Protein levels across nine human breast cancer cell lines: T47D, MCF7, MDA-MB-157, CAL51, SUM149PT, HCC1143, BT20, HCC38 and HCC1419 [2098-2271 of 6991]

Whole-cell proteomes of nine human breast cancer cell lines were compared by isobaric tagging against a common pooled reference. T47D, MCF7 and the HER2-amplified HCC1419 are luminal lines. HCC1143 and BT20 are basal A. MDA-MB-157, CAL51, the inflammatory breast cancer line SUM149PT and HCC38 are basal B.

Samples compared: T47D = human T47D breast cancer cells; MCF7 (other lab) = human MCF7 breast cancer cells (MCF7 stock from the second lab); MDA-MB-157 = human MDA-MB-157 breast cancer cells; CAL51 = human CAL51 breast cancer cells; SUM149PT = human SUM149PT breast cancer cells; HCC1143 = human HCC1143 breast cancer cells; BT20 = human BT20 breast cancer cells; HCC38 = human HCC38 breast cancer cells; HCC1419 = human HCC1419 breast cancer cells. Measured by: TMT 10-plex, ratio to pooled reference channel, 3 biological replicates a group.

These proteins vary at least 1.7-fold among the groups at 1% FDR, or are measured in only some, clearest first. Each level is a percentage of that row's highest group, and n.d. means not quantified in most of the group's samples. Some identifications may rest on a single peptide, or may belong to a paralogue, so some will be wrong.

| gene name | accession | protein | T47D | MCF7 (other lab) | MDA-MB-157 | CAL51 | SUM149PT | HCC1143 | BT20 | HCC38 | HCC1419 |
| --- | --- | --- | --- | --- | --- | --- | --- | --- | --- | --- | --- |
| PTPN14 | Q15678 | Tyrosine-protein phosphatase non-receptor type 14 | 57 | 36 | 88 | 78 | 52 | 100 | 74 | 62 | 44 |
| HEXB | P07686 | Beta-hexosaminidase subunit beta | 100 | 80 | 68 | 66 | 38 | 46 | 60 | 54 | 75 |
| STAG1 | Q8WVM7 | Cohesin subunit SA-1 | 99 | 94 | 34 | 76 | 100 | 71 | 47 | 67 | 67 |
| OAS2 | P29728 | 2'-5'-oligoadenylate synthase 2 | 37 | 31 | 28 | 23 | 23 | 35 | 22 | 100 | 25 |
| QKI | Q96PU8 | KH domain-containing RNA-binding protein QKI | 36 | 45 | 68 | 100 | 65 | 90 | 52 | 61 | 37 |
| ZNF280C | Q8ND82 | Zinc finger protein 280C | 34 | 80 | 60 | 94 | 66 | 100 | 72 | 100 | 38 |
| TFEB | P19484 | Transcription factor EB | 56 | 35 | 100 | 29 | 65 | 63 | 77 | 57 | 60 |
| BACE2 | Q9Y5Z0 | Beta-secretase 2 | 47 | 37 | 24 | 22 | 100 | 67 | 74 | 42 | 26 |
| FANCD2 | Q9BXW9 | Fanconi anemia group D2 protein | 49 | 82 | 47 | 100 | 56 | 64 | 72 | 57 | 38 |
| NGEF | Q8N5V2 | Ephexin-1 | 21 | 23 | 100 | 15 | 45 | 32 | 19 | 30 | 21 |
| ATP6V1C1 | P21283 | V-type proton ATPase subunit C 1 | 59 | 45 | 41 | 38 | 46 | 61 | 47 | 61 | 100 |
| PLEKHF2 | Q9H8W4 | Pleckstrin homology domain-containing family F member 2 | 100 | 74 | 44 | 35 | 35 | 38 | 43 | 45 | 68 |
| BRD4 | O60885 | Bromodomain-containing protein 4 | 42 | 46 | 49 | 53 | 53 | 100 | 47 | 54 | 37 |
| LMAN1 | P49257 | Protein ERGIC-53 | 49 | 38 | 40 | 47 | 59 | 45 | 41 | 100 | 52 |
| GNAQ | P50148 | Guanine nucleotide-binding protein G(q) subunit alpha | 35 | 61 | 32 | 79 | 54 | 61 | 100 | 45 | 99 |
| CTSC | P53634 | Dipeptidyl peptidase 1 | 49 | 38 | 55 | 76 | 96 | 76 | 53 | 100 | 33 |
| RELB | Q01201 | Transcription factor RelB | 35 | 26 | 52 | 50 | 85 | 91 | 100 | 87 | 39 |
| IFT88 | Q13099 | Intraflagellar transport protein 88 homolog | 100 | 70 | 52 | 68 | 33 | 41 | 59 | 49 | 86 |
| NCR3LG1 | Q68D85 | Natural cytotoxicity triggering receptor 3 ligand 1 | 78 | 27 | 49 | 100 | 28 | 49 | 33 | 71 | 64 |
| YWHAB | P31946 | 14-3-3 protein beta/alpha | 66 | 56 | 54 | 38 | 44 | 58 | 100 | 81 | 75 |
| ADAM9 | Q13443 | Disintegrin and metalloproteinase domain-containing protein 9 | 68 | 37 | 68 | 64 | 68 | 73 | 100 | 89 | 53 |
| ENO3 | P13929 | Beta-enolase | 42 | 48 | 100 | 39 | 58 | 47 | 49 | 48 | 35 |
| FBXO17 | Q96EF6 | F-box only protein 17 | 49 | 27 | 100 | 51 | 35 | 53 | 33 | 48 | 30 |
| DLGAP5 | Q15398 | Disks large-associated protein 5 | 49 | 52 | 63 | 92 | 100 | 77 | 65 | 95 | 39 |
| PSPC1 | Q8WXF1 | Paraspeckle component 1 | 81 | 100 | 33 | 83 | 80 | 53 | 73 | 87 | 93 |
| PLIN3 | O60664 | Perilipin-3 | 59 | 43 | 100 | 38 | 62 | 62 | 67 | 63 | 82 |
| TRIP6 | Q15654 | Thyroid receptor-interacting protein 6 | 36 | 70 | 89 | 51 | 100 | 81 | 92 | 76 | 38 |
| SLC2A13 | Q96QE2 | Proton myo-inositol cotransporter | 38 | 33 | 34 | 47 | 40 | 38 | 24 | 30 | 100 |
| YOD1 | Q5VVQ6 | Ubiquitin thioesterase OTU1 | 49 | 16 | 36 | 100 | 48 | 49 | 51 | 44 | 52 |
| ERLIN2 | O94905 | Erlin-2 | 100 | 57 | 74 | 49 | 38 | 54 | 47 | 76 | 77 |
| PLEC | Q15149 | Plectin | 54 | 52 | 79 | 39 | 61 | 100 | 97 | 53 | 45 |
| KIAA0754 | ENSG00000255103 |  | 32 | 37 | 70 | 39 | 74 | 100 | 34 | 58 | 30 |
| BICD2 | Q8TD16 | Protein bicaudal D homolog 2 | 37 | 48 | 100 | 72 | 79 | 63 | 90 | 84 | 44 |
| CSTB | P04080 | Cystatin-B | 38 | 49 | 46 | 44 | 73 | 100 | 59 | 37 | 48 |
| CHORDC1 | Q9UHD1 | Cysteine and histidine-rich domain-containing protein 1 | 92 | 42 | 65 | 81 | 63 | 50 | 64 | 100 | 39 |
| UNC93B1 | Q9H1C4 | Protein unc-93 homolog B1 | 68 | 91 | 91 | 100 | 91 | 67 | 48 | 72 | 32 |
| TMCO3 | Q6UWJ1 | Transmembrane and coiled-coil domain-containing protein 3 | 57 | 32 | 75 | 44 | 37 | 72 | 53 | 43 | 100 |
| IFNGR1 | P15260 | Interferon gamma receptor 1 | 28 | 32 | 74 | 36 | 100 | 45 | 42 | 49 | 38 |
| ALDH9A1 | P49189 | 4-trimethylaminobutyraldehyde dehydrogenase | 100 | 41 | 46 | 39 | 38 | 55 | 62 | 53 | 53 |
| TFAP4 | Q01664 | Transcription factor AP-4 | 44 | 61 | 62 | 69 | 100 | 45 | 57 | 62 | 36 |
| TAOK3 | Q9H2K8 | Serine/threonine-protein kinase TAO3 | 64 | 58 | 48 | 31 | 45 | 100 | 48 | 77 | 66 |
| FKBP4 | Q02790 | Peptidyl-prolyl cis-trans isomerase FKBP4 | 100 | 85 | 41 | 48 | 46 | 42 | 59 | 52 | 97 |
| UBE2E3 | Q969T4 | Ubiquitin-conjugating enzyme E2 E3 | 40 | 53 | 60 | 100 | 82 | 93 | 80 | 69 | 25 |
| BBS4 | Q96RK4 | BBSome complex member BBS4 | 100 | 47 | 58 | 86 | 31 | 44 | 34 | 53 | 58 |
| CHMP2A | O43633 | Charged multivesicular body protein 2a | 100 | 82 | 51 | 57 | 61 | 56 | 37 | 59 | 60 |
| RNASEH1 | O60930 | Ribonuclease H1 | 27 | 55 | 57 | 63 | 100 | 60 | 90 | 50 | 38 |
| RNF139 | Q8WU17 | E3 ubiquitin-protein ligase RNF139 | 45 | 44 | 27 | 27 | 23 | 25 | 23 | 35 | 100 |
| MOCS2 | ENSG00000164172 | molybdenum cofactor synthesis 2 | 100 | 56 | 43 | 38 | 26 | 36 | 31 | 49 | 41 |
| NARF | Q9UHQ1 | Nuclear prelamin A recognition factor | 42 | 56 | 56 | 53 | 100 | 37 | 31 | 36 | 38 |
| ANKRD46 | Q86W74 | Ankyrin repeat domain-containing protein 46 | 54 | 45 | 40 | 100 | 44 | 43 | 33 | 40 | 94 |
| SWAP70 | Q9UH65 | Switch-associated protein 70 | 65 | 38 | 61 | 56 | 72 | 85 | 100 | 52 | 76 |
| MTCH1 | Q9NZJ7 | Mitochondrial carrier homolog 1 | 44 | 49 | 60 | 35 | 46 | 39 | 61 | 37 | 100 |
| AGA | P20933 | N(4)-(beta-N-acetylglucosaminyl)-L-asparaginase | 77 | 51 | 35 | 31 | 48 | 37 | 34 | 52 | 100 |
| FAR2 | Q96K12 | Fatty acyl-CoA reductase 2 | 26 | 23 | 29 | 30 | 61 | 100 | 34 | 88 | 30 |
| NUF2 | Q9BZD4 | Kinetochore protein Nuf2 | 53 | 48 | 55 | 74 | 100 | 84 | 88 | 86 | 40 |
| PRDX5 | P30044 | Peroxiredoxin-5, mitochondrial | 90 | 68 | 67 | 39 | 78 | 53 | 49 | 50 | 100 |
| FBXO4 | Q9UKT5 | F-box only protein 4 | 94 | 58 | 100 | 54 | 35 | 37 | 75 | 45 | 68 |
| TIMELESS | Q9UNS1 | Protein timeless homolog | 70 | 93 | 45 | 100 | 45 | 61 | 47 | 62 | 39 |
| NANS | Q9NR45 | N-acetylneuraminate-9-phosphate synthase | 64 | 68 | 74 | 38 | 47 | 48 | 66 | 70 | 100 |
| HADH | Q16836 | Hydroxyacyl-coenzyme A dehydrogenase, mitochondrial | 85 | 58 | 46 | 68 | 49 | 36 | 61 | 44 | 100 |
| ACTL8 | Q9H568 | Actin-like protein 8 | 22 | 22 | 19 | 21 | 100 | 25 | 31 | 25 | 25 |
| XRCC4 | Q13426 | DNA repair protein XRCC4 | 61 | 60 | 50 | 100 | 47 | 54 | 42 | 56 | 38 |
| CCDC138 | Q96M89 | Coiled-coil domain-containing protein 138 | 50 | 39 | 41 | 100 | 34 | 45 | 44 | 72 | 27 |
| IREB2 | P48200 | Iron-responsive element-binding protein 2 | 61 | 50 | 37 | 56 | 73 | 42 | 100 | 43 | 61 |
| MGLL | Q99685 | Monoglyceride lipase | 29 | 48 | 33 | 32 | 91 | 100 | 89 | 37 | 96 |
| CLYBL | Q8N0X4 | Citramalyl-CoA lyase, mitochondrial | 100 | 37 | 88 | 57 | 37 | 50 | 26 | 26 | 41 |
| VPS8 | Q8N3P4 | Vacuolar protein sorting-associated protein 8 homolog | 100 | 61 | 52 | 47 | 37 | 47 | 48 | 63 | 61 |
| DYNC2LI1 | Q8TCX1 | Cytoplasmic dynein 2 light intermediate chain 1 | 100 | 41 | 67 | 68 | 33 | 45 | 39 | 42 | 75 |
| ZC2HC1A | Q96GY0 | Zinc finger C2HC domain-containing protein 1A | 40 | 65 | 100 | 53 | 58 | 44 | 30 | 69 | 49 |
| SOX9 | P48436 | Transcription factor SOX-9 | 42 | 32 | 41 | 33 | 100 | 96 | 71 | 84 | 37 |
| KDM5B | Q9UGL1 | Lysine-specific demethylase 5B | 65 | 100 | 74 | 46 | 47 | 35 | 51 | 38 | 62 |
| ZSCAN18 | Q8TBC5 | Zinc finger and SCAN domain-containing protein 18 | 100 | 27 | 48 | 39 | 34 | 67 | 44 | 67 | 66 |
| USP40 | Q9NVE5 | Ubiquitin carboxyl-terminal hydrolase 40 | 72 | 62 | 71 | 38 | 68 | 49 | 89 | 86 | 100 |
| SOX2 | P48431 | Transcription factor SOX-2 | 16 | 47 | 14 | 19 | 14 | 31 | 18 | 13 | 100 |
| NUDT7 | P0C024 | Peroxisomal coenzyme A diphosphatase NUDT7 | 100 | 98 | 29 | 33 | 29 | 53 | 40 | 59 | 42 |
| IFT27 | Q9BW83 | Intraflagellar transport protein 27 homolog | 89 | 61 | 100 | 33 | 59 | 53 | 62 | 50 | 89 |
| KIAA1671 | Q9BY89 | Uncharacterized protein KIAA1671 | 38 | 39 | 37 | 39 | 30 | 72 | 57 | 56 | 100 |
| ANO6 | Q4KMQ2 | Anoctamin-6 | 74 | 58 | 100 | 37 | 72 | 94 | 97 | 53 | 43 |
| SLC25A5 | P05141 | ADP/ATP translocase 2 | 40 | 72 | 39 | 44 | 48 | 70 | 100 | 53 | 47 |
| ATP7A | Q04656 | Copper-transporting ATPase 1 | 51 | 61 | 59 | 37 | 42 | 63 | 42 | 66 | 100 |
| FRK | P42685 | Tyrosine-protein kinase FRK | 36 | 94 | 32 | 61 | 82 | 58 | 100 | 40 | 52 |
| AUTS2 | Q8WXX7 | Autism susceptibility gene 2 protein | 100 | 21 | 28 | 20 | 16 | 27 | 21 | 26 | 38 |
| ICA1 | Q05084 | Islet cell autoantigen 1 | 98 | 86 | 37 | 40 | 49 | 53 | 47 | 38 | 100 |
| SLC30A5 | Q8TAD4 | Proton-coupled zinc antiporter SLC30A5 | 61 | 61 | 54 | 45 | 33 | 43 | 55 | 46 | 100 |
| ZFYVE1 | Q9HBF4 | Zinc finger FYVE domain-containing protein 1 | 63 | 47 | 100 | 30 | 36 | 51 | 43 | 30 | 62 |
| STRIP2 | Q9ULQ0 | Striatin-interacting protein 2 | 29 | 37 | 43 | 59 | 97 | 50 | 100 | 46 | 49 |
| ZNF512B | Q96KM6 | Zinc finger protein 512B | 49 | 100 | 59 | 61 | 50 | 44 | 48 | 36 | 93 |
| EFEMP1 | Q12805 | EGF-containing fibulin-like extracellular matrix protein 1 | 48 | 28 | 52 | 27 | 100 | 76 | 34 | 70 | 31 |
| ENTPD5 | O75356 | Nucleoside diphosphate phosphatase ENTPD5 | 52 | 49 | 49 | 40 | 34 | 38 | 34 | 30 | 100 |
| IL6ST | P40189 | Interleukin-6 receptor subunit beta | 64 | 31 | 58 | 48 | 43 | 41 | 46 | 71 | 100 |
| PCYOX1L | Q8NBM8 | Prenylcysteine oxidase 1-like | 82 | 80 | 100 | 29 | 66 | 43 | 32 | 49 | 50 |
| TDRP | Q86YL5 | Testis development-related protein | 45 | 13 | 24 | 21 | 20 | 23 | 50 | 41 | 100 |
| PGCKA1 | Q8IY42 | PDCD10 and GCKIII kinases-associated protein 1 | 100 | 29 | 28 | 21 | 21 | 32 | 28 | 22 | 38 |
| REEP6 | Q96HR9 | Receptor expression-enhancing protein 6 | 100 | 47 | 40 | 33 | 28 | 38 | 36 | 29 | 100 |
| LRRC20 | Q8TCA0 | Leucine-rich repeat-containing protein 20 | 30 | 62 | 43 | 56 | 31 | 100 | 28 | 32 | 30 |
| PPP4R1 | Q8TF05 | Serine/threonine-protein phosphatase 4 regulatory subunit 1 | 37 | 41 | 80 | 56 | 89 | 100 | 67 | 79 | 52 |
| HSPA4L | O95757 | Heat shock 70 kDa protein 4L | 100 | 60 | 51 | 97 | 41 | 61 | 43 | 94 | 70 |
| SCCPDH | Q8NBX0 | Saccharopine dehydrogenase-like oxidoreductase | 51 | 65 | 100 | 45 | 68 | 58 | 32 | 48 | 45 |
| RRM2 | P31350 | Ribonucleoside-diphosphate reductase subunit M2 | 45 | 59 | 62 | 69 | 82 | 51 | 100 | 39 | 39 |
| RAB11FIP2 | Q7L804 | Rab11 family-interacting protein 2 | 24 | 22 | 81 | 100 | 35 | 40 | 28 | 32 | 22 |
| PSD3 | Q9NYI0 | PH and SEC7 domain-containing protein 3 | 26 | 53 | 100 | 40 | 67 | 78 | 30 | 73 | 44 |
| ARHGEF17 | Q96PE2 | Rho guanine nucleotide exchange factor 17 | 100 | 51 | 92 | 54 | 59 | 48 | 66 | 57 | 38 |
| ETNK1 | Q9HBU6 | Ethanolamine kinase 1 | 64 | 45 | 34 | 89 | 87 | 50 | 52 | 100 | 64 |
| TTC7B | Q86TV6 | Tetratricopeptide repeat protein 7B | 26 | 33 | 100 | 50 | 32 | 40 | 30 | 31 | 27 |
| INSIG2 | Q9Y5U4 | Insulin-induced gene 2 protein | 34 | 40 | 30 | 31 | 71 | 93 | 84 | 78 | 100 |
| MARCKSL1 | P49006 | MARCKS-related protein | 48 | 89 | 100 | 98 | 66 | 51 | 38 | 83 | 55 |
| OBI1 | Q5W0B1 | ORC ubiquitin ligase 1 | 47 | 46 | 50 | 100 | 98 | 73 | 70 | 47 | 36 |
| MEIS1 | O00470 | Homeobox protein Meis1 | 23 | 100 | 72 | 41 | 75 | 33 | 21 | 25 | 69 |
| THEMIS2 | Q5TEJ8 | Protein THEMIS2 | 31 | 29 | 74 | 34 | 100 | 60 | 35 | 41 | 30 |
| SCARA3 | Q6AZY7 | Scavenger receptor class A member 3 | 100 | 27 | 54 | 73 | 26 | 35 | 22 | 26 | 27 |
| FBF1 | Q8TES7 | Fas-binding factor 1 | 100 | 34 | 58 | 29 | 34 | 47 | 23 | 67 | 38 |
| MMP16 | P51512 | Matrix metalloproteinase-16 | 32 | 43 | 100 | 40 | 26 | 33 | 21 | 30 | 26 |
| CAMK4 | Q16566 | Calcium/calmodulin-dependent protein kinase type IV | 26 | 29 | 100 | 33 | 93 | 55 | 36 | 34 | 31 |
| CADM1 | Q9BY67 | Cell adhesion molecule 1 | 100 | 79 | 36 | 29 | 25 | 30 | 26 | 27 | 63 |
| BPNT1 | O95861 | 3'(2'),5'-bisphosphate nucleotidase 1 | 99 | 57 | 88 | 38 | 83 | 81 | 69 | 100 | 93 |
| STRBP | Q96SI9 | Spermatid perinuclear RNA-binding protein | 65 | 100 | 40 | 75 | 60 | 60 | 50 | 49 | 97 |
| BAG2 | O95816 | BAG family molecular chaperone regulator 2 | 43 | 39 | 73 | 100 | 74 | 75 | 33 | 70 | 36 |
| DBT | P11182 | Lipoamide acyltransferase component of branched-chain alpha-keto acid dehydrogenase complex, mitochondrial | 75 | 42 | 49 | 40 | 60 | 47 | 50 | 79 | 100 |
| MCCC2 | Q9HCC0 | Methylcrotonoyl-CoA carboxylase beta chain, mitochondrial | 78 | 90 | 46 | 56 | 37 | 36 | 61 | 37 | 100 |
| CAPN5 | O15484 | Calpain-5 | 55 | 100 | 95 | 41 | 38 | 66 | 50 | 63 | 35 |
| ATF3 | P18847 | Cyclic AMP-dependent transcription factor ATF-3 | 73 | 34 | 39 | 27 | 86 | 100 | 87 | 42 | 50 |
| RHOT1 | Q8IXI2 | Mitochondrial Rho GTPase 1 | 100 | 40 | 55 | 53 | 38 | 48 | 42 | 53 | 61 |
| TLN1 | Q9Y490 | Talin-1 | 53 | 44 | 100 | 81 | 56 | 87 | 63 | 62 | 40 |
| PLEKHG4 | Q58EX7 | Puratrophin-1 | 43 | 33 | 54 | 60 | 80 | 100 | 87 | 82 | 35 |
| SLC25A26 | Q70HW3 | Mitochondrial S-adenosylmethionine carrier protein | 33 | 49 | 47 | 37 | 63 | 59 | 100 | 59 | 22 |
| LARP6 | Q9BRS8 | La-related protein 6 | 29 | 27 | 100 | 72 | 87 | 65 | 58 | 73 | 34 |
| EVI5L | Q96CN4 | EVI5-like protein | 44 | 48 | 100 | 37 | 45 | 53 | 55 | 45 | 85 |
| ATAD5 | Q96QE3 | ATPase family AAA domain-containing protein 5 | 64 | 47 | 50 | 100 | 66 | 65 | 57 | 71 | 35 |
| CHMP1B | Q7LBR1 | Charged multivesicular body protein 1b | 40 | 47 | 52 | 37 | 100 | 56 | 53 | 73 | 45 |
| EGFL7 | Q9UHF1 | Epidermal growth factor-like protein 7 | 44 | 96 | 97 | 46 | 38 | 40 | 100 | 67 | 28 |
| CNTNAP1 | P78357 | Contactin-associated protein 1 | 45 | 30 | 89 | 68 | 66 | 90 | 92 | 100 | 46 |
| CDCA7 | Q9BWT1 | Cell division cycle-associated protein 7 | 17 | 26 | 25 | 100 | 28 | 60 | 32 | 40 | 23 |
| UPF3A | Q9H1J1 | Regulator of nonsense transcripts 3A | 100 | 45 | 53 | 45 | 49 | 46 | 31 | 42 | 81 |
| BRI3 | O95415 | Membrane protein BRI3 | 28 | 40 | 100 | 61 | 65 | 40 | 40 | 24 | 42 |
| RIN1 | Q13671 | Ras and Rab interactor 1 | 31 | 51 | 55 | 43 | 92 | 61 | 68 | 100 | 36 |
| NFATC1 | O95644 | Nuclear factor of activated T-cells, cytoplasmic 1 | 50 | 48 | 44 | 45 | 39 | 100 | 37 | 49 | 42 |
| LYST | Q99698 | Lysosomal-trafficking regulator | 39 | 32 | 87 | 36 | 52 | 69 | 66 | 51 | 100 |
| SPATS2L | Q9NUQ6 | SPATS2-like protein | 41 | 96 | 79 | 100 | 65 | 96 | 75 | 64 | 42 |
| SUOX | P51687 | Sulfite oxidase, mitochondrial | 100 | 89 | 57 | 68 | 35 | 56 | 52 | 48 | 92 |
| GNE | Q9Y223 | Bifunctional UDP-N-acetylglucosamine 2-epimerase/N-acetylmannosamine kinase | 37 | 33 | 66 | 52 | 100 | 73 | 49 | 73 | 52 |
| AIDA | Q96BJ3 | Axin interactor, dorsalization-associated protein | 45 | 41 | 84 | 47 | 90 | 100 | 66 | 81 | 50 |
| XXYLT1 | Q8NBI6 | Xyloside xylosyltransferase 1 | 62 | 53 | 60 | 100 | 37 | 44 | 36 | 33 | 52 |
| C2CD2 | Q9Y426 | C2 domain-containing protein 2 | 64 | 30 | 55 | 32 | 54 | 45 | 100 | 37 | 59 |
| UQCR10 | Q9UDW1 | Cytochrome b-c1 complex subunit 9 | 58 | 67 | 53 | 48 | 53 | 49 | 42 | 34 | 100 |
| ADD3 | Q9UEY8 | Gamma-adducin | 44 | 38 | 100 | 77 | 60 | 58 | 40 | 55 | 36 |
| BRCA1 | P38398 | Breast cancer type 1 susceptibility protein | 87 | 76 | 60 | 100 | 43 | 72 | 60 | 50 | 39 |
| MFSD6 | Q6ZSS7 | Major facilitator superfamily domain-containing protein 6 | 44 | 33 | 28 | 27 | 67 | 57 | 81 | 42 | 100 |
| RET | P07949 | Proto-oncogene tyrosine-protein kinase receptor Ret | 17 | 100 | 21 | 30 | 17 | 24 | 24 | 22 | 56 |
| ELAPOR2 | A8MWY0 | Endosome/lysosome-associated apoptosis and autophagy regulator family member 2 | 95 | 100 | 32 | 32 | 30 | 35 | 30 | 55 | 39 |
| STIL | Q15468 | SCL-interrupting locus protein | 41 | 47 | 66 | 50 | 100 | 64 | 74 | 58 | 37 |
| FRRS1 | Q6ZNA5 | Ferric-chelate reductase 1 | 62 | 32 | 39 | 33 | 41 | 43 | 46 | 100 | 43 |
| PPP2R5A | Q15172 | Serine/threonine-protein phosphatase 2A 56 kDa regulatory subunit alpha isoform | 67 | 62 | 47 | 96 | 42 | 58 | 81 | 41 | 100 |
| SAV1 | Q9H4B6 | Protein salvador homolog 1 | 37 | 31 | 34 | 53 | 100 | 66 | 50 | 56 | 41 |
| FBXL2 | Q9UKC9 | F-box/LRR-repeat protein 2 | 100 | 21 | 85 | 57 | 36 | 49 | 28 | 48 | 47 |
| CHD6 | Q8TD26 | Chromodomain-helicase-DNA-binding protein 6 | 41 | 91 | 48 | 47 | 43 | 48 | 60 | 53 | 100 |
| MTARC1 | Q5VT66 | Mitochondrial amidoxime-reducing component 1 | 95 | 68 | 34 | 26 | 69 | 31 | 32 | 49 | 100 |
| DOK1 | Q99704 | Docking protein 1 | 28 | 31 | 94 | 77 | 32 | 100 | 17 | 31 | 12 |
| FAM101B | ENSG00000261321 | family with sequence similarity 101, member B | 25 | 22 | 49 | 81 | 36 | 100 | 34 | 40 | 21 |
| HENMT1 | Q5T8I9 | Small RNA 2'-O-methyltransferase | 20 | 71 | 68 | 27 | 64 | 48 | 100 | 91 | 64 |
| WDR91 | A4D1P6 | WD repeat-containing protein 91 | 46 | 37 | 68 | 100 | 63 | 65 | 81 | 46 | 44 |
| SHARPIN | Q9H0F6 | Sharpin | 62 | 41 | 55 | 42 | 42 | 50 | 51 | 39 | 100 |
| WNT5A | P41221 | Protein Wnt-5a | 18 | 18 | 34 | 24 | 74 | 26 | 100 | 24 | 25 |
| NDC80 | O14777 | Kinetochore protein NDC80 homolog | 52 | 45 | 63 | 70 | 100 | 81 | 85 | 79 | 40 |
| EML2 | O95834 | Echinoderm microtubule-associated protein-like 2 | 62 | 52 | 36 | 38 | 55 | 100 | 52 | 78 | 53 |
| CSNK1E | P49674 | Casein kinase I isoform epsilon | 35 | 40 | 59 | 53 | 80 | 57 | 58 | 28 | 100 |
| LTBP3 | Q9NS15 | Latent-transforming growth factor beta-binding protein 3 | 75 | 38 | 67 | 40 | 78 | 71 | 62 | 100 | 35 |
| EML1 | O00423 | Echinoderm microtubule-associated protein-like 1 | 46 | 75 | 100 | 97 | 42 | 48 | 33 | 48 | 51 |
| ZHX2 | Q9Y6X8 | Zinc fingers and homeoboxes protein 2 | 40 | 94 | 34 | 100 | 70 | 66 | 51 | 36 | 69 |
| STAT3 | P40763 | Signal transducer and activator of transcription 3 | 86 | 42 | 57 | 42 | 46 | 71 | 56 | 100 | 41 |
| RIPK4 | P57078 | Receptor-interacting serine/threonine-protein kinase 4 | 34 | 38 | 100 | 37 | 84 | 95 | 48 | 74 | 37 |
| ADSL | P30566 | Adenylosuccinate lyase | 62 | 39 | 84 | 100 | 53 | 75 | 54 | 58 | 48 |
| STK17B | O94768 | Serine/threonine-protein kinase 17B | 33 | 44 | 100 | 49 | 47 | 83 | 66 | 59 | 68 |
| LPCAT4 | Q643R3 | Lysophospholipid acyltransferase LPCAT4 | 49 | 46 | 76 | 51 | 100 | 53 | 49 | 62 | 34 |
| MFSD10 | Q14728 | Major facilitator superfamily domain-containing protein 10 | 89 | 54 | 43 | 39 | 100 | 32 | 71 | 49 | 97 |